**Proteins in the RIPA-insoluble fraction of human liver: healthy tissue, severe alcohol-related hepatitis and alcohol-related cirrhosis (rows 1–143 of 286)**

Liver tissue was homogenized in RIPA detergent buffer, and the pellet left after removing the soluble proteins was extracted again to give an insoluble fraction enriched in matrix and aggregated proteins. Samples came from explanted livers of patients transplanted for severe alcohol-related hepatitis that did not respond to steroids, from explants of patients with decompensated alcohol-related cirrhosis without hepatitis, and from normal liver taken during resection of colorectal cancer metastases. Alcohol-related hepatitis is an acute inflammatory injury on top of chronic alcohol damage, marked by neutrophil infiltration, ballooned hepatocytes and ubiquitinated protein aggregates (Mallory-Denk bodies).

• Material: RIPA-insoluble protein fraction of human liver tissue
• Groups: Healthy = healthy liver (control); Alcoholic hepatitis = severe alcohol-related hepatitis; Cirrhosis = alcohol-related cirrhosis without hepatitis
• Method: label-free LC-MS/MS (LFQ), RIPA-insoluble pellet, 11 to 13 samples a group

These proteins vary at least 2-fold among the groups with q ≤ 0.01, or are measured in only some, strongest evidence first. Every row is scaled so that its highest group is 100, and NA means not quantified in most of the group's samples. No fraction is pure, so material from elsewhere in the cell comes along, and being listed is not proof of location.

| Gene name | Protein id | Protein name | Healthy | Alcoholic hepatitis | Cirrhosis |
| --- | --- | --- | --- | --- | --- |
| SQSTM1 | Q13501 | Sequestosome-1 | 1 | 100 | 3 |
| ADH4 | P08319 | All-trans-retinol dehydrogenase [NAD(+)] ADH4 | 100 | 4 | 16 |
| KHK | P50053 | Ketohexokinase | 100 | 6 | 34 |
| UBA52 | P62987 | Ubiquitin-ribosomal protein eL40 fusion protein | 6 | 100 | 6 |
| GSTA1 | P08263 | Glutathione S-transferase A1 | 100 | 7 | 47 |
| RPS27A/UBB/UBC | P62979 | Ubiquitin-ribosomal protein eS31 fusion protein | 7 | 100 | 8 |
| GSTA2 | P09210 | Glutathione S-transferase A2 | 100 | 8 | 47 |
| SORD | Q00796 | Sorbitol dehydrogenase | 100 | 12 | 36 |
| SPTBN2 | O15020 | Spectrin beta chain, non-erythrocytic 2 | 100 | 10 | 30 |
| DPYS | Q14117 | Dihydropyrimidinase | 100 | 11 | 27 |
| RPL5 | P46777 | Large ribosomal subunit protein uL18 | 7 | 100 | 29 |
| ADH6 | P28332 | Alcohol dehydrogenase 6 | 100 | 9 | 24 |
| PHGDH | O43175 | D-3-phosphoglycerate dehydrogenase | 100 | 8 | 40 |
| ACOX2 | Q99424 | Peroxisomal acyl-coenzyme A oxidase 2 | 100 | 16 | 87 |
| ANXA2/ANXA2P2 | P07355 | Annexin A2 | 13 | 100 | 93 |
| TKFC | Q3LXA3 | Triokinase/FMN cyclase | 100 | 5 | 21 |
| HMGCS2 | P54868 | Hydroxymethylglutaryl-CoA synthase, mitochondrial | 100 | 15 | 64 |
| PPL | O60437 | Periplakin | 100 | 5 | 12 |
| ADH1A | P07327 | Alcohol dehydrogenase 1A | 100 | 18 | 44 |
| MPO | P05164 | Myeloperoxidase | 4 | 100 | 3 |
| GLDC | P23378 | Glycine dehydrogenase (decarboxylating), mitochondrial | 100 | 7 | 17 |
| GALK1 | P51570 | Galactokinase | 100 | 19 | 52 |
| MSN | P26038 | Moesin | 11 | 100 | 14 |
| LAMB1 | P07942 | Laminin subunit beta-1 | 3 | 100 | 79 |
| ADH1B | P00325 | All-trans-retinol dehydrogenase [NAD(+)] ADH1B | 100 | 19 | 44 |
| GLYAT | Q6IB77 | Glycine N-acyltransferase | 100 | 15 | 49 |
| ALDH1L1 | O75891 | Cytosolic 10-formyltetrahydrofolate dehydrogenase | 100 | 9 | 15 |
| ADH1C | P00326 | Alcohol dehydrogenase 1C | 100 | 21 | 37 |
| LGALS3 | P17931 | Galectin-3 | 13 | 93 | 100 |
| AKR1B1 | P15121 | Aldo-keto reductase family 1 member B1 | 11 | 100 | 24 |
| MLF2 | Q15773 | Myeloid leukemia factor 2 | 11 | 100 | 6 |
| CAPG | P40121 | Macrophage-capping protein | NA | 100 | 11 |
| EPHX1 | P07099 | Epoxide hydrolase 1 | 39 | 10 | 100 |
| PON1 | P27169 | Serum paraoxonase/arylesterase 1 | 100 | 12 | 49 |
| ACADSB | P45954 | Short/branched chain specific acyl-CoA dehydrogenase, mitochondrial | 100 | 18 | 44 |
| AP2M1 | Q96CW1 | AP-2 complex subunit mu | 23 | 100 | 58 |
| FTCD | O95954 | Formimidoyltransferase-cyclodeaminase | 100 | 16 | 36 |
| F13A1 | P00488 | Coagulation factor XIII A chain | 7 | 100 | 72 |
| GRN | P28799 | Progranulin | 26 | 100 | 21 |
| HMGCS1 | Q01581 | Hydroxymethylglutaryl-CoA synthase, cytoplasmic | 100 | 17 | 49 |
| AKR1D1 | P51857 | Aldo-keto reductase family 1 member D1 | 100 | 8 | 5 |
| MVP | Q14764 | Major vault protein | 14 | 100 | 29 |
| CES1 | P23141 | Liver carboxylesterase 1 | 100 | 17 | 68 |
| FMO5 | P49326 | Flavin-containing monooxygenase 5 | 100 | 19 | 83 |
| RPL13A | P40429 | Large ribosomal subunit protein uL13 | 19 | 100 | 36 |
| MTHFD1 | P11586 | C-1-tetrahydrofolate synthase, cytoplasmic | 100 | 26 | 46 |
| SERPINA3 | P01011 | Alpha-1-antichymotrypsin | 13 | 100 | 35 |
| H4C1 | P62805 | Histone H4 | 8 | 43 | 100 |
| ANXA4 | P09525 | Annexin A4 | 24 | 83 | 100 |
| H2AC7 | P20671 | Histone H2A type 1-D | 8 | 27 | 100 |
| RPL4 | P36578 | Large ribosomal subunit protein uL4 | 17 | 100 | 32 |
| ALDH8A1 | Q9H2A2 | 2-aminomuconic semialdehyde dehydrogenase | 100 | 27 | 79 |
| PALM3 | A6NDB9 | Paralemmin-3 | 100 | 9 | 19 |
| ACAT2 | Q9BWD1 | Acetyl-CoA acetyltransferase, cytosolic | 100 | 19 | 45 |
| GLYCTK | Q8IVS8 | Glycerate kinase | 100 | 12 | 43 |
| CGNL1 | Q0VF96 | Cingulin-like protein 1 | 100 | 18 | 18 |
| RDH16 | O75452 | Retinol dehydrogenase 16 | 100 | 11 | 76 |
| H2AJ | Q9BTM1 | Histone H2A.J | 9 | 32 | 100 |
| S100A11 | P31949 | Protein S100-A11 | 17 | 100 | 44 |
| RDX | P35241 | Radixin | 22 | 100 | 18 |
| LMO7 | Q8WWI1 | LIM domain only protein 7 | 100 | 25 | 17 |
| H2AC12/H2AC18/H2AC11/… | Q96KK5 | Histone H2A type 1-H | 9 | 32 | 100 |
| H2AC20 | Q16777 | Histone H2A type 2-C | 9 | 32 | 100 |
| RPL7 | P18124 | Large ribosomal subunit protein uL30 | 26 | 100 | 65 |
| PSAP | P07602 | Prosaposin | 17 | 100 | 28 |
| FABP1 | P07148 | Fatty acid-binding protein, liver | 49 | 17 | 100 |
| GYG2 | O15488 | Glycogenin-2 | 100 | 13 | 26 |
| HOGA1 | Q86XE5 | 4-hydroxy-2-oxoglutarate aldolase, mitochondrial | 100 | 17 | 43 |
| DHRS1 | Q96LJ7 | Dehydrogenase/reductase SDR family member 1 | 100 | 22 | 31 |
| SULT2A1 | Q06520 | Sulfotransferase 2A1 | 100 | 24 | 60 |
| LAMC1 | P11047 | Laminin subunit gamma-1 | 11 | 100 | 82 |
| IQGAP1 | P46940 | Ras GTPase-activating-like protein IQGAP1 | 19 | 100 | 52 |
| COMT | P21964 | Catechol O-methyltransferase | 100 | 25 | 34 |
| ALDH2 | P05091 | Aldehyde dehydrogenase, mitochondrial | 100 | 25 | 50 |
| DHRS4/DHRS4L2 | Q9BTZ2 | Dehydrogenase/reductase SDR family member 4 | 100 | 24 | 72 |
| LGALS4 | P56470 | Galectin-4 | 24 | 100 | 89 |
| AGMAT | Q9BSE5 | Guanidino acid hydrolase, mitochondrial | 100 | 18 | 33 |
| RPS9 | P46781 | Small ribosomal subunit protein uS4 | 28 | 100 | 75 |
| TF | P02787 | Serotransferrin | 100 | 22 | 78 |
| RPS4Y1 | P22090 | Small ribosomal subunit protein eS4, Y isoform 1 | 24 | 62 | 100 |
| TGFBI | Q15582 | Transforming growth factor-beta-induced protein ig-h3 | 21 | 99 | 100 |
| ACAA1 | P09110 | 3-ketoacyl-CoA thiolase, peroxisomal | 100 | 24 | 45 |
| EZR | P15311 | Ezrin | 24 | 100 | 46 |
| DEFA1 | P59665 | Neutrophil defensin 1 | 20 | 100 | 18 |
| PBLD | P30039 | Phenazine biosynthesis-like domain-containing protein | 100 | 22 | 37 |
| DEFA3 | P59666 | Neutrophil defensin 3 | 20 | 100 | 18 |
| SULT1A1 | P50225 | Sulfotransferase 1A1 | 100 | 25 | 70 |
| RPS4X | P62701 | Small ribosomal subunit protein eS4, X isoform | 26 | 79 | 100 |
| ANXA5 | P08758 | Annexin A5 | 19 | 100 | 54 |
| DMGDH | Q9UI17 | Dimethylglycine dehydrogenase, mitochondrial | 100 | 14 | 45 |
| COL5A1 | P20908 | Collagen alpha-1(V) chain | 14 | 100 | 41 |
| INHBE | P58166 | Inhibin beta E chain | 18 | 56 | 100 |
| COL3A1 | P02461 | Collagen alpha-1(III) chain | 17 | 100 | 80 |
| CTSG | P08311 | Cathepsin G | 15 | 100 | 23 |
| CSRP2 | Q16527 | Cysteine and glycine-rich protein 2 | 18 | 100 | 91 |
| ANXA1 | P04083 | Annexin A1 | 22 | 100 | 67 |
| LAMA5 | O15230 | Laminin subunit alpha-5 | 13 | 97 | 100 |
| ABHD14B | Q96IU4 | Putative protein-lysine deacylase ABHD14B | 100 | 29 | 44 |
| MECP2 | P51608 | Methyl-CpG-binding protein 2 | 16 | 62 | 100 |
| SULT1A2 | P50226 | Sulfotransferase 1A2 | 100 | 25 | 67 |
| ARFGAP2 | Q8N6H7 | ADP-ribosylation factor GTPase-activating protein 2 | 100 | 23 | 18 |
| FBN1 | P35555 | Fibrillin-1 | 19 | 100 | 81 |
| TMT1A | Q9H8H3 | Thiol S-methyltransferase TMT1A | 42 | 27 | 100 |
| PTMS | P20962 | Parathymosin | 100 | 20 | 37 |
| CAV1 | Q03135 | Caveolin-1 | 26 | 78 | 100 |
| GPD1 | P21695 | Glycerol-3-phosphate dehydrogenase [NAD(+)], cytoplasmic | 100 | 22 | 46 |
| COL4A2 | P08572 | Collagen alpha-2(IV) chain | 26 | 100 | 91 |
| SIAE | Q9HAT2 | Sialate O-acetylesterase | NA | 100 | 24 |
| VIL1 | P09327 | Villin-1 | 100 | 18 | 68 |
| NUBPL | Q8TB37 | Iron-sulfur cluster transfer protein NUBPL | 100 | 18 | 45 |
| KNG1 | P01042 | Kininogen-1 | 100 | 32 | 35 |
| SOD2 | P04179 | Superoxide dismutase [Mn], mitochondrial | 27 | 100 | 46 |
| KRT7 | P08729 | Keratin, type II cytoskeletal 7 | 26 | 87 | 100 |
| EMILIN1 | Q9Y6C2 | EMILIN-1 | 21 | 88 | 100 |
| ACSM2B | Q68CK6 | Acyl-coenzyme A synthetase ACSM2B, mitochondrial | 100 | 32 | 52 |
| COL5A2 | P05997 | Collagen alpha-2(V) chain | 20 | 100 | 57 |
| BHMT | Q93088 | Betaine--homocysteine S-methyltransferase 1 | 100 | 30 | 55 |
| SUB1 | P53999 | Activated RNA polymerase II transcriptional coactivator p15 | 19 | 57 | 100 |
| ACOT13 | Q9NPJ3 | Acyl-coenzyme A thioesterase 13 | 100 | 29 | 70 |
| CMBL | Q96DG6 | Carboxymethylenebutenolidase homolog | 100 | 19 | 42 |
| ACSM2A | Q08AH3 | Acyl-coenzyme A synthetase ACSM2A, mitochondrial | 100 | 32 | 51 |
| COL14A1 | Q05707 | Collagen alpha-1(XIV) chain | 18 | 100 | 60 |
| CMPK1 | P30085 | UMP-CMP kinase | 100 | 52 | 27 |
| CYP4F2 | P78329 | Cytochrome P450 4F2 | 100 | 28 | 83 |
| RAC1/RAC3 | P63000 | Ras-related C3 botulinum toxin substrate 1 | 40 | 97 | 100 |
| ACAT1 | P24752 | Acetyl-CoA acetyltransferase, mitochondrial | 100 | 33 | 51 |
| SLC25A4 | P12235 | ADP/ATP translocase 1 | 31 | 71 | 100 |
| PRDX6 | P30041 | Peroxiredoxin-6 | 100 | 33 | 54 |
| RPL3 | P39023 | Large ribosomal subunit protein uL3 | 35 | 100 | 41 |
| COPA | P53621 | Coatomer subunit alpha | 30 | 100 | 66 |
| UGT2B10/UGT2B11 | P36537 | UDP-glucuronosyltransferase 2B10 | 66 | 26 | 100 |
| CTSD | P07339 | Cathepsin D | 35 | 100 | 46 |
| HKDC1 | Q2TB90 | Hexokinase HKDC1 | 28 | 100 | 20 |
| BDH1 | Q02338 | D-beta-hydroxybutyrate dehydrogenase, mitochondrial | 100 | 25 | 69 |
| ASS1 | P00966 | Argininosuccinate synthase | 56 | 36 | 100 |
| RPL35A | P18077 | Large ribosomal subunit protein eL33 | 28 | 100 | 33 |
| CDH2 | P19022 | Cadherin-2 | 100 | NA | 23 |
| SOD1 | P00441 | Superoxide dismutase [Cu-Zn] | 100 | 28 | 44 |
| DPYSL2 | Q16555 | Dihydropyrimidinase-related protein 2 | 28 | 100 | 63 |
| AKR1B10 | O60218 | Aldo-keto reductase family 1 member B10 | NA | 100 | 42 |
| GRHPR | Q9UBQ7 | Glyoxylate reductase/hydroxypyruvate reductase | 100 | 36 | 98 |
| COL4A1 | P02462 | Collagen alpha-1(IV) chain | 23 | 99 | 100 |
| KRT19 | P08727 | Keratin, type I cytoskeletal 19 | 29 | 86 | 100 |

Sequestosome-1 (p62) and the ubiquitin fusion proteins peak sharply in alcohol-related hepatitis, as does myeloperoxidase. This fits the p62- and ubiquitin-rich Mallory-Denk aggregates and the neutrophil infiltration typical of the disease. Alcohol dehydrogenases (ADH1A, ADH1B, ADH1C, ADH4, ADH6), glutathione S-transferases A1 and A2 and ketohexokinase are highest in normal liver and lower in both diseased groups, consistent with loss of hepatocyte metabolic function; the normal tissue comes from livers resected for colorectal metastases, not from healthy donors.